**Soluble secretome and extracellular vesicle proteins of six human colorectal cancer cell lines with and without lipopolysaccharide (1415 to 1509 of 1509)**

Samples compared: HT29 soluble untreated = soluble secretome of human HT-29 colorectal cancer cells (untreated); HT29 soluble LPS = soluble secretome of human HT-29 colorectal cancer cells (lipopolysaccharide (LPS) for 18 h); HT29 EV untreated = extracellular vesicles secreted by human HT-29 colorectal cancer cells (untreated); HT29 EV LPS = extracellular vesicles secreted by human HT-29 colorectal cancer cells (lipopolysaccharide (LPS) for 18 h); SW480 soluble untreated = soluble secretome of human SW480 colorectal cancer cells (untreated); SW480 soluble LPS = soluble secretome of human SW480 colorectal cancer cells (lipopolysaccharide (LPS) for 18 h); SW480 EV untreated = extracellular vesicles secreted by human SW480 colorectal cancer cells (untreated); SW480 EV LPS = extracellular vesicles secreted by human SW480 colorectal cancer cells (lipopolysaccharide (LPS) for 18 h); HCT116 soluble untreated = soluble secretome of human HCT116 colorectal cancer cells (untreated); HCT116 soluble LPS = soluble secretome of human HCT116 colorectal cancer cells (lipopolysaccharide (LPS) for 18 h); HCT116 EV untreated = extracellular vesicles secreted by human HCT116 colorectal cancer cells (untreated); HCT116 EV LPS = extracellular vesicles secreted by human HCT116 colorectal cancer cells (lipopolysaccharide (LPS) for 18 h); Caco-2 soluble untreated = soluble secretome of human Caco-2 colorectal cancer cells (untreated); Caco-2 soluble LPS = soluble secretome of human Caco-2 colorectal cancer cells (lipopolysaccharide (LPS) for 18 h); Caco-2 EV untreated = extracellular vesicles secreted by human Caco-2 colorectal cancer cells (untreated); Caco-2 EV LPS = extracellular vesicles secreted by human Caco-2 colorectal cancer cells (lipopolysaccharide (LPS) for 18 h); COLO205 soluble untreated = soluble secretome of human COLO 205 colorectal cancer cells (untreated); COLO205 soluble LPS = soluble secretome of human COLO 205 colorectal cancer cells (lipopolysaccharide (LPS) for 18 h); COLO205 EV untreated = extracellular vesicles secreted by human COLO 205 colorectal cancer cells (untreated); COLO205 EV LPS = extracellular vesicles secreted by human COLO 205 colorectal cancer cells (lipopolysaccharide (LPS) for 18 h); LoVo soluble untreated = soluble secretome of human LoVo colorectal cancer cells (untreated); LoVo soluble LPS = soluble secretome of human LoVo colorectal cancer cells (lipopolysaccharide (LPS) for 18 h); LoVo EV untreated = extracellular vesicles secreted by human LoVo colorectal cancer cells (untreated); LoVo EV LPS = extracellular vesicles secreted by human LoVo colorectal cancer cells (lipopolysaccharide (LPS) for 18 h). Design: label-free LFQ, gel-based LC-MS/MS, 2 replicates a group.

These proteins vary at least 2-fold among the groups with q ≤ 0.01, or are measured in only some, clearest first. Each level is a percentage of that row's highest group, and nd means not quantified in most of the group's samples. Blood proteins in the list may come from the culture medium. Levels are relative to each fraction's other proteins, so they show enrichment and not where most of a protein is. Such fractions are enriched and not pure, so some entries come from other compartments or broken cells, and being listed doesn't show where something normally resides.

Gene,Protein name,HT29 soluble untreated,HT29 soluble LPS,HT29 EV untreated,HT29 EV LPS,SW480 soluble untreated,SW480 soluble LPS,SW480 EV untreated,SW480 EV LPS,HCT116 soluble untreated,HCT116 soluble LPS,HCT116 EV untreated,HCT116 EV LPS,Caco-2 soluble untreated,Caco-2 soluble LPS,Caco-2 EV untreated,Caco-2 EV LPS,COLO205 soluble untreated,COLO205 soluble LPS,COLO205 EV untreated,COLO205 EV LPS,LoVo soluble untreated,LoVo soluble LPS,LoVo EV untreated,LoVo EV LPS
PPP1CB,Serine/threonine-protein phosphatase PP1-beta catalytic subunit,26,24,58,54,46,51,74,44,32,30,70,45,37,28,75,72,27,30,100,76,23,25,30,43
FUCA1,Tissue alpha-L-fucosidase,83,52,50,30,68,78,15,36,30,20,nd,nd,100,86,37,nd,30,43,nd,nd,22,38,nd,nd
EIF3B,Eukaryotic translation initiation factor 3 subunit B,33,56,46,39,61,55,50,48,100,81,58,47,37,44,18,17,40,36,36,36,34,42,34,43
ERBIN,Erbin,nd,nd,46,100,nd,nd,38,48,nd,nd,24,18,nd,nd,32,26,nd,nd,61,51,nd,nd,24,19
SRP14,Signal recognition particle 14 kDa protein,49,62,19,34,42,30,nd,nd,58,58,nd,37,25,33,nd,nd,59,71,22,nd,100,84,47,31
SNRPD1,Small nuclear ribonucleoprotein Sm D1,45,55,15,21,57,44,nd,nd,78,74,nd,38,100,75,nd,nd,40,71,nd,nd,70,45,nd,nd
RBM12,RNA-binding protein 12,71,68,25,27,61,48,26,26,56,45,19,25,66,100,nd,nd,75,61,30,29,81,69,65,28
WDR77,Methylosome protein WDR77,25,28,19,nd,48,52,30,nd,100,100,58,68,nd,nd,nd,nd,33,36,30,nd,72,77,49,66
XRCC5,X-ray repair cross-complementing protein 5,41,40,47,43,70,67,60,56,69,64,89,80,71,75,25,37,43,34,46,42,52,57,94,100
PDGFC,Platelet-derived growth factor C,nd,nd,nd,nd,nd,nd,nd,nd,19,22,nd,32,nd,nd,nd,nd,75,100,48,76,57,18,nd,nd
UAP1,UDP-N-acetylhexosamine pyrophosphorylase,26,29,31,nd,36,38,nd,nd,29,24,nd,nd,28,nd,28,nd,32,nd,nd,65,100,88,53,76
CCT3,T-complex protein 1 subunit gamma,32,37,44,37,43,43,52,40,45,41,57,55,29,26,34,40,27,23,32,28,43,49,94,100
GSPT1/GSPT2,Eukaryotic peptide chain release factor GTP-binding subunit ERF3A,46,56,88,86,44,48,76,87,30,29,49,68,34,38,32,29,49,43,86,48,59,58,100,86
CCT6A,T-complex protein 1 subunit zeta,32,40,61,52,50,49,82,75,39,30,47,43,27,23,36,33,35,30,39,36,43,50,79,100
ETHE1,"Persulfide dioxygenase ETHE1, mitochondrial",25,34,30,18,19,20,nd,nd,17,25,nd,29,50,44,nd,nd,100,99,nd,nd,50,34,nd,50
HSPA4L,Heat shock 70 kDa protein 4L,39,41,48,53,27,39,34,18,49,29,71,61,nd,nd,nd,18,68,63,96,100,32,37,54,68
FAM98A,Protein FAM98A,21,27,46,42,45,46,100,59,40,48,39,54,51,nd,72,nd,17,nd,25,nd,43,42,20,nd
HEBP2,Heme-binding protein 2,100,84,52,60,34,37,nd,nd,17,23,nd,20,69,35,nd,nd,75,94,nd,nd,60,58,27,31
IWS1,Protein IWS1 homolog,nd,nd,nd,nd,23,nd,nd,nd,nd,nd,nd,nd,84,100,nd,nd,16,38,nd,nd,nd,nd,nd,nd
XRCC6,X-ray repair cross-complementing protein 6,42,41,57,41,69,68,63,61,64,67,80,65,59,54,24,33,44,38,41,40,61,64,85,100
TRIM25,E3 ubiquitin/ISG15 ligase TRIM25,27,32,37,36,30,29,54,66,92,100,89,87,76,89,53,97,25,26,57,65,45,38,58,79
SF3B1,Splicing factor 3B subunit 1,27,38,42,40,30,27,49,46,37,37,72,61,23,35,48,66,32,28,57,63,25,30,75,100
LMO7,LIM domain only protein 7,18,19,27,33,nd,nd,nd,nd,nd,nd,nd,nd,86,100,60,64,17,17,45,46,18,30,49,34
FXR1,RNA-binding protein FXR1,nd,nd,40,26,35,32,94,69,21,19,75,100,24,23,66,73,nd,nd,75,63,26,nd,50,33
KIFBP,KIF-binding protein,29,47,72,nd,30,33,nd,nd,82,100,34,57,17,35,nd,nd,31,44,nd,nd,nd,54,38,nd
COPE,Coatomer subunit epsilon,65,73,30,49,38,42,38,22,81,66,46,50,85,85,48,43,65,46,87,52,78,100,25,19
AP1B1,AP-1 complex subunit beta-1,63,58,52,54,17,27,33,35,42,44,54,51,72,72,100,88,49,66,46,56,52,57,66,72
COPS6,COP9 signalosome complex subunit 6,62,50,31,22,43,47,44,32,68,55,43,33,49,43,nd,nd,55,46,28,18,77,100,25,24
SPAG9/MAPK8IP3,C-Jun-amino-terminal kinase-interacting protein 4,25,23,21,nd,26,22,20,21,74,70,40,39,100,77,70,31,25,20,nd,nd,40,23,23,nd
CPN1,Carboxypeptidase N catalytic chain,nd,nd,nd,nd,nd,nd,nd,nd,nd,nd,nd,nd,100,83,20,35,nd,nd,nd,nd,nd,nd,nd,nd
PSMD1,26S proteasome non-ATPase regulatory subunit 1,23,24,21,25,52,45,71,45,41,39,100,83,43,41,22,34,20,22,42,17,20,20,50,67
ZNF207,BUB3-interacting and GLEBS motif-containing protein ZNF207,25,38,nd,nd,47,40,39,52,18,26,nd,37,63,61,nd,nd,47,48,nd,nd,59,51,56,100
ACTR1A,Alpha-centractin,34,30,43,53,35,37,57,32,59,64,78,99,32,28,100,93,22,18,62,64,26,33,51,66
TXN,Thioredoxin,95,62,61,100,86,83,19,nd,38,45,nd,24,71,92,59,45,36,41,37,31,95,64,34,21
RPL9,Large ribosomal subunit protein uL6,22,37,100,59,28,63,nd,27,23,26,nd,93,58,89,40,89,nd,45,28,83,19,39,52,19
CORO1C/CORO6,Coronin-1C,17,19,50,35,61,63,100,92,36,35,38,38,51,50,71,59,19,26,44,70,47,56,48,52
EIF2S1,Eukaryotic translation initiation factor 2 subunit 1,37,34,41,28,83,100,81,55,76,85,75,65,54,55,33,24,47,40,33,27,95,97,69,53
HOOK1,Protein Hook homolog 1,nd,35,31,nd,nd,nd,60,nd,nd,nd,29,32,73,64,100,93,nd,22,52,53,nd,nd,nd,nd
GAPDH/GAPDHS,Glyceraldehyde-3-phosphate dehydrogenase,37,37,92,84,55,58,100,69,36,36,100,91,20,19,53,51,23,22,69,22,24,31,59,70
HNRNPF,Heterogeneous nuclear ribonucleoprotein F,70,62,20,33,41,33,31,36,46,44,26,28,88,100,20,33,64,70,33,37,62,56,46,28
SEC22B,Vesicle-trafficking protein SEC22b,40,41,62,74,19,19,nd,nd,35,43,nd,47,36,40,68,100,27,27,nd,50,50,33,26,29
PHF3,PHD finger protein 3,nd,58,nd,nd,nd,nd,nd,nd,nd,nd,nd,nd,85,100,nd,nd,17,52,nd,nd,nd,nd,nd,nd
RNH1,Ribonuclease inhibitor,52,39,33,31,52,57,52,52,46,44,27,33,65,65,39,22,54,73,30,64,81,100,62,56
BUB3,Mitotic checkpoint protein BUB3,35,35,34,48,40,40,54,50,43,39,59,62,34,30,19,25,29,28,61,64,47,43,100,81
PDXP,Chronophin,nd,20,nd,nd,20,nd,nd,nd,100,74,56,32,47,24,nd,nd,nd,31,nd,nd,57,47,nd,nd
PRPF19,Pre-mRNA-processing factor 19,91,82,51,42,84,85,71,56,76,68,56,47,68,82,25,44,63,97,40,29,78,90,100,97
PRKACA/PRKACB,cAMP-dependent protein kinase catalytic subunit alpha,30,27,30,27,59,55,25,nd,100,98,45,38,48,38,90,nd,30,20,44,nd,26,34,27,22
MAPK1/MAPK4,Mitogen-activated protein kinase 1,66,70,39,39,66,65,49,40,100,89,45,49,82,74,94,97,65,60,34,21,94,98,51,41
NME1,Nucleoside diphosphate kinase A,51,40,19,26,40,48,nd,nd,87,92,24,65,51,33,nd,nd,100,86,nd,nd,72,32,22,24
TARS1/TARS2,"Threonine--tRNA ligase 1, cytoplasmic",100,95,82,60,64,71,51,58,86,95,45,40,46,40,39,28,93,77,64,64,96,86,85,82
EIF2S3/EIF2S3B,Eukaryotic translation initiation factor 2 subunit 3,31,43,51,29,100,100,76,82,72,68,47,52,46,44,29,32,39,45,32,26,60,57,65,76
AKR7A2,Aflatoxin B1 aldehyde reductase member 2,62,56,70,100,53,46,72,37,56,53,72,61,28,25,50,44,58,42,91,66,24,39,34,41
GART,Trifunctional purine biosynthetic protein adenosine-3,33,26,43,43,42,44,100,81,60,55,67,62,58,49,32,25,47,42,57,40,88,94,70,71
CCT8,T-complex protein 1 subunit theta,36,41,52,39,49,50,69,68,43,42,51,44,36,36,37,29,28,36,31,40,77,65,100,96
ATF6B,Cyclic AMP-dependent transcription factor ATF-6 beta,32,27,25,nd,76,89,nd,32,29,nd,nd,nd,nd,nd,nd,nd,74,100,nd,nd,nd,nd,nd,nd
BMP4,Bone morphogenetic protein 4,27,33,32,43,nd,nd,nd,nd,25,32,38,35,nd,nd,nd,nd,53,74,79,75,81,100,61,70
ATM,Serine-protein kinase ATM,nd,nd,nd,nd,20,nd,100,nd,nd,nd,nd,nd,nd,nd,nd,nd,nd,nd,nd,nd,nd,nd,nd,nd
NPTN,Neuroplastin,nd,nd,24,38,nd,nd,23,25,nd,nd,50,45,nd,nd,86,66,nd,nd,73,100,nd,nd,29,32
SERPINI1,Neuroserpin,nd,nd,nd,nd,69,64,nd,28,90,100,nd,nd,68,50,nd,nd,30,20,nd,nd,nd,nd,nd,nd
EGFL7,Epidermal growth factor-like protein 7,nd,nd,nd,nd,nd,nd,nd,nd,nd,21,100,87,nd,nd,nd,nd,nd,nd,nd,nd,nd,nd,nd,nd
ASMTL,Probable bifunctional dTTP/UTP pyrophosphatase/methyltransferase protein,nd,nd,nd,nd,nd,nd,nd,nd,45,36,100,67,nd,nd,nd,nd,42,39,nd,nd,nd,20,nd,nd
U2AF2,Splicing factor U2AF 65 kDa subunit,58,56,21,25,55,44,32,44,52,54,40,26,38,29,26,39,84,99,25,31,99,100,21,31
CD47,Leukocyte surface antigen CD47,nd,nd,39,67,nd,nd,35,28,nd,nd,24,29,nd,nd,nd,nd,nd,nd,73,100,nd,nd,26,35
NID2,Nidogen-2,nd,nd,nd,nd,nd,nd,nd,nd,nd,nd,nd,nd,nd,nd,nd,nd,nd,nd,nd,nd,24,22,100,95
IPO9,Importin-9,68,91,52,48,51,33,36,30,65,49,61,68,97,78,92,92,48,33,56,26,89,100,60,81
RCL1,RNA 3'-terminal phosphate cyclase-like protein,nd,nd,nd,nd,nd,nd,76,nd,26,21,61,86,nd,nd,nd,nd,nd,34,100,79,nd,nd,nd,67
WDR48,WD repeat-containing protein 48,38,30,81,98,52,41,87,100,40,47,89,84,nd,nd,nd,77,28,30,86,99,70,71,70,61
CPSF1,Cleavage and polyadenylation specificity factor subunit 1,36,34,36,36,28,29,28,25,42,43,75,72,34,40,28,42,27,27,54,64,26,41,100,87
LSM3,U6 snRNA-associated Sm-like protein LSm3,25,21,nd,nd,48,nd,nd,nd,39,44,nd,nd,98,100,nd,nd,81,99,nd,nd,45,nd,nd,nd
CAPZA1,F-actin-capping protein subunit alpha-1,100,83,62,68,38,42,38,26,95,90,62,47,42,33,94,71,75,74,65,60,60,59,40,47
ITPA,Inosine triphosphate pyrophosphatase,55,53,54,51,70,82,nd,42,52,30,nd,38,46,44,nd,nd,49,46,21,nd,100,71,73,85
COG1,Conserved oligomeric Golgi complex subunit 1,nd,25,42,nd,nd,26,nd,nd,nd,nd,57,51,35,38,nd,nd,nd,nd,100,84,nd,nd,nd,nd
RUVBL1,RuvB-like 1,45,42,59,79,49,50,77,58,41,42,85,100,37,36,50,48,38,50,99,81,30,26,75,82
PCBP2/PCBP3,Poly(rC)-binding protein 2,64,59,53,47,64,69,70,49,68,66,85,89,94,83,35,43,80,76,36,24,86,77,81,100
SUGT1,Protein SGT1 homolog,52,55,46,31,73,83,51,52,93,100,66,62,91,67,49,29,87,67,37,28,85,69,79,55
ADPRS,ADP-ribosylhydrolase ARH3,85,75,23,nd,53,53,nd,nd,95,88,nd,nd,36,34,nd,nd,91,84,28,nd,100,64,nd,nd
DBNL,Drebrin-like protein,90,100,78,90,71,62,32,23,42,45,nd,nd,55,70,75,27,59,58,53,71,47,40,65,36
SEMA4G,Semaphorin-4G,100,83,35,nd,nd,nd,nd,nd,nd,nd,nd,nd,68,24,nd,nd,86,94,nd,nd,42,51,nd,nd
SEC13,Protein SEC13 homolog,64,54,67,86,30,nd,59,23,29,50,40,nd,100,88,73,92,52,52,41,nd,61,71,40,69
TLN1,Talin-1,42,42,45,48,55,54,92,60,67,65,63,60,35,29,59,60,41,40,60,64,76,71,100,96
DHX36,ATP-dependent DNA/RNA helicase DHX36,37,39,nd,89,68,82,95,66,28,25,41,35,44,87,nd,100,32,39,57,57,91,73,76,nd
NMT1/NMT2,Glycylpeptide N-tetradecanoyltransferase 1,40,53,54,47,62,68,62,48,60,70,51,57,51,42,96,96,79,100,63,40,26,24,45,49
ATIC,Bifunctional purine biosynthesis protein ATIC,35,55,76,67,66,54,100,93,35,35,42,34,60,60,80,74,46,40,69,55,49,50,71,74
SNX2,Sorting nexin-2,26,32,45,31,57,50,60,70,50,50,60,65,76,100,75,79,45,37,54,55,46,47,72,69
KPNB1,Importin subunit beta-1,35,36,42,35,38,36,54,43,58,50,50,44,72,61,100,97,46,39,54,60,36,33,33,46
AHCY,Adenosylhomocysteinase,71,72,52,52,73,75,91,89,82,85,43,44,83,70,100,99,74,96,39,37,63,53,52,44
MOB1A,MOB kinase activator 1A,32,27,100,81,46,62,43,38,36,29,68,89,78,69,56,nd,85,75,38,34,39,30,46,61
PPP2R1A,Serine/threonine-protein phosphatase 2A 65 kDa regulatory subunit A alpha isoform,40,47,70,79,59,62,83,67,34,34,53,47,36,34,52,56,35,29,54,84,62,59,81,100
STIP1,Stress-induced-phosphoprotein 1,39,66,41,36,56,51,47,54,94,83,55,48,35,32,56,43,100,79,76,71,61,62,57,50
UBE3A,Ubiquitin-protein ligase E3A,40,51,43,nd,49,52,45,34,45,58,68,85,55,29,nd,nd,53,33,56,nd,63,89,100,73
UBA1,Ubiquitin-like modifier-activating enzyme 1,80,83,71,76,97,100,96,74,94,88,73,75,42,36,43,45,79,66,63,57,71,75,92,96
HSPA8,Heat shock cognate 71 kDa protein,52,45,57,51,54,60,53,61,69,64,39,36,31,31,90,79,44,41,81,100,54,54,47,46
RPUSD2,Pseudouridylate synthase RPUSD2,nd,nd,nd,nd,nd,nd,nd,nd,33,49,nd,nd,nd,nd,nd,nd,40,34,nd,nd,100,78,nd,nd
ACLY,ATP-citrate synthase,48,42,37,43,59,60,68,56,100,85,82,79,55,52,37,40,49,43,45,38,55,61,89,88
CSE1L,Exportin-2,56,58,78,79,62,65,96,92,48,41,83,65,50,43,100,94,50,44,74,78,40,45,82,91